## Proteins of 70S ribosome fractions from Streptomyces coelicolor wild type and ΔwblC mutant with and without tetracycline

WblC, also called WhiB7, is a transcription factor conserved across actinomycetes. Antibiotics that block translation switch it on, and it then activates genes that give intrinsic resistance to them. Here 70S ribosomes were purified on sucrose gradients from three kinds of Streptomyces coelicolor A3(2) culture: untreated wild type, wild type given a sub-inhibitory dose of tetracycline (0.25 µg/ml for 2 h), and a wblC deletion mutant given the same treatment. The aim was to see which ribosome-associated proteins depend on WblC during antibiotic stress.

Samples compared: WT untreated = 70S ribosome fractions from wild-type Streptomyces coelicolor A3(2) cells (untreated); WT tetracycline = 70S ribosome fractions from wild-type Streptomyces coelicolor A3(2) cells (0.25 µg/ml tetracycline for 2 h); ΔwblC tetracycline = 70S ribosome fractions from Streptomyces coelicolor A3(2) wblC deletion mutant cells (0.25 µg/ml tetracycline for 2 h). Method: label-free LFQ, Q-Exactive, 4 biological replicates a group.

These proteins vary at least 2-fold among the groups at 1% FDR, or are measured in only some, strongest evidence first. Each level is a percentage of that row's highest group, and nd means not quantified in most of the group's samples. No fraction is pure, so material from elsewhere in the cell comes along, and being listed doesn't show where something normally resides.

| Gene name | Protein name | WT untreated | WT tetracycline | ΔwblC tetracycline |
| --- | --- | --- | --- | --- |
| SCO4278 | Prokaryotic-type class I peptide chain release factors domain-containing protein | 1 | 100 | <1 |
| pepA | Probable cytosol aminopeptidase | 1 | 3 | 100 |
| rimM | Ribosome maturation factor RimM | 7 | 9 | 100 |
| SCO5707 | DUF503 domain-containing protein | 23 | 100 | 5 |
| SCO2532 | PhoH-like protein | 21 | 100 | 12 |
| rbfA | Ribosome-binding factor A | 47 | 100 | 13 |
| hflX | GTPase HflX | 11 | 100 | 47 |
| tktA1 | Transketolase | 100 | 49 | 14 |
| gcvP | Glycine dehydrogenase (decarboxylating) | 100 | 44 | 11 |
| SCO5281 | Multifunctional 2-oxoglutarate metabolism enzyme | 100 | 62 | 17 |
| SCO6720 | ABC transporter | nd | 100 | 15 |
| SCO1631 | Probable helicase HelY | 26 | 100 | 22 |
| SCO4198 | DNA-binding protein | 10 | 25 | 100 |
| SCO3261 | ATP-binding protein | 17 | 19 | 100 |
| hpf | Ribosome hibernation promoting factor | 27 | 100 | 20 |
| SCO4199 | Heparin-binding hemagglutinin | 17 | 59 | 100 |
| SCO0923 | succinate dehydrogenase | 100 | 31 | 21 |
| SCO6530 | Putative metallopeptidase domain-containing protein | nd | 100 | 12 |
| gap | Glyceraldehyde-3-phosphate dehydrogenase | 100 | 44 | 20 |
| SCO3903 | Alanine racemase N-terminal domain-containing protein | 18 | 10 | 100 |
| SCO4651 | Putative lipoprotein SCO4651 | 25 | 100 | 26 |
| SCO1566 | Acyltransferase | 54 | 100 | 20 |
| idh | Isocitrate dehydrogenase [NADP] | 100 | 27 | 18 |
| SCO1991 | RNA-binding S4 domain-containing protein | 16 | 100 | 28 |
| hrpA | RNA helicase | 42 | 100 | 29 |
| SCO2463 | ABC transporter | 27 | 100 | 14 |
| SCO1651 | tRNA (adenine(58)-N(1))-methyltransferase TrmI | 100 | 82 | 32 |
| infA | Translation initiation factor IF-1 | 87 | 100 | 26 |
| SCO3262 | HNH nuclease domain-containing protein | 28 | 23 | 100 |
| prfA | Peptide chain release factor 1 | 100 | 81 | 30 |
| SCO3091 | Cyclopropane-fatty-acyl-phospholipid synthase | 19 | 58 | 100 |
| ahpC | Alkyl hydroperoxide reductase C | 100 | 21 | 30 |
| SCO2594 | Exopolysaccharide phosphotransferase SCO2594 | 29 | 47 | 100 |
| SCO1975 | Uridine kinase | 79 | 100 | 34 |
| der | GTPase Der | 38 | 100 | 34 |
| SCO6776 | Metallo-beta-lactamase domain-containing protein | 35 | 100 | 74 |
| SCO1123 | Uncharacterized protein | 36 | 100 | 37 |
| SCO2015 | Nucleotidase | 28 | 100 | 17 |
| nagE2 | PTS system N-acetylglucosamine-specific EIIC component | 100 | 27 | 23 |
| lepA | Elongation factor 4 | 100 | 66 | 30 |
| sihF | Integration host factor | 77 | 100 | 24 |
| pdhL | Dihydrolipoyl dehydrogenase | 100 | 48 | 24 |
| prfB | Peptide chain release factor 2 | 95 | 100 | 42 |
| SCO3375 | Lsr2-like protein | 21 | 42 | 100 |
| relA | GTP pyrophosphokinase | 88 | 100 | 33 |
| jag | Jag | 100 | 93 | 41 |
| SCO2321 | Secreted protein | 61 | 32 | 100 |
| sucC1 | Succinate--CoA ligase [ADP-forming] subunit beta 1 | 100 | 34 | 41 |
| SCO4128 | Membrane protein | 100 | 43 | 30 |
| SCO5520 | L-glutamate gamma-semialdehyde dehydrogenase | 100 | 46 | 30 |
| SCO2168 | PspA/IM30 family protein | 34 | 100 | 35 |
| SCO2318 | Glycosyl transferase | 30 | 100 | 77 |
| SCO4076 | LSR2-like protein | 32 | 53 | 100 |
| opuAA | Glycine betaine transport ATP-binding protein | 100 | 58 | 29 |
| smpB | SsrA-binding protein | 58 | 100 | 44 |
| opuABC | Glycine betaine transport system permease protein | 100 | 74 | 33 |
| SCO0736 | Secreted protein | 33 | 100 | 54 |
| SCO5901 | Uncharacterized RNA methyltransferase SCO5901 | 38 | 64 | 100 |
| glnA | Glutamine synthetase | 100 | 86 | 40 |
| SCO1768 | Pseudouridine synthase | 91 | 100 | 43 |
| SCO3089 | ABC transporter ATP-binding protein | 60 | 100 | 40 |
| pnp | Polyribonucleotide nucleotidyltransferase | 96 | 100 | 48 |
| SCO2132 | phosphatidyl-myo-inositol dimannoside synthase | 42 | 72 | 100 |
| pyrG | CTP synthase | 100 | 52 | 36 |
| groEL1 | Chaperonin GroEL 1 | 100 | 74 | 45 |
| SCO1152 | Helicase | 100 | 79 | 38 |
| SCO4253 | Phage tail sheath family protein | 100 | 86 | 42 |
| SCO7200 | Nitroreductase family deazaflavin-dependent oxidoreductase | 39 | 90 | 100 |
| hup2 | DNA-binding protein HU 2 | 68 | 100 | 39 |
| khpA | RNA-binding protein KhpA | 100 | 89 | 47 |
| SCO4246 | Gp5/Type VI secretion system Vgr protein OB-fold domain-containing protein | 70 | 100 | 39 |
| atpH | ATP synthase subunit delta | 100 | 59 | 50 |
| SCO1423 | Glycosyl transferase | 40 | 58 | 100 |
| SCO1526 | Acyltransferase | 39 | 100 | 67 |
| SCO1785 | Iron-siderophore uptake system ATP-binding component | 100 | 98 | 40 |
| SCO5857 | FAD-dependent oxidoreductase | 44 | 95 | 100 |
| SCO3566 | Hydrolase | 49 | 93 | 100 |
| rlmG | Ribosomal RNA large subunit methyltransferase G | 100 | 97 | 49 |
| trmB | tRNA (guanine-N(7)-)-methyltransferase | 100 | 71 | 41 |
| SCO6225 | Secreted protein | 62 | 43 | 100 |
| SCO1790 | Tetratricopeptide repeat protein | 78 | 100 | 47 |
| SCO4244 | Uncharacterized protein | 100 | 76 | 41 |
| obg | GTPase Obg | 75 | 100 | 48 |
| SCO3196 | Fructose-specific permease | 100 | 43 | 70 |
| SCO5552 | Regulator | 69 | 100 | 47 |
| bkdA1 | Branched-chain alpha keto acid dehydrogenase E1 alpha subunit | 60 | 49 | 100 |
| SCO6743 | Transcriptional accessory protein | 87 | 100 | 48 |
| tsf | Elongation factor Ts | 100 | 47 | 46 |
| SCO2592 | Exopolysaccharide phosphotransferase SCO2592 | 100 | 62 | 49 |
| sacA | Aconitate hydratase | 100 | 47 | nd |
| ettA | Energy-dependent translational throttle protein EttA | 74 | 100 | 47 |
| SCO6449 | Dehydrogenase | 47 | 88 | 100 |
| SCO1905 | TROVE domain-containing protein | nd | 100 | nd |
| SCO6529 | ATP/GTP binding protein | nd | 100 | nd |

Several translation factors peak in tetracycline-treated wild type and are lower in the mutant: the ribosome-splitting GTPase HflX, the ABC-F protein EttA, the hibernation factor HPF, RbfA, and a protein with a release-factor domain (SCO4278). All fit a WblC-driven remodelling of the ribosome. Gradient-purified 70S fractions also carry co-sedimenting non-ribosomal proteins, such as glycolytic and TCA-cycle enzymes, which are highest in untreated cells. The untreated cultures were also harvested at a higher density, so growth phase differs between conditions.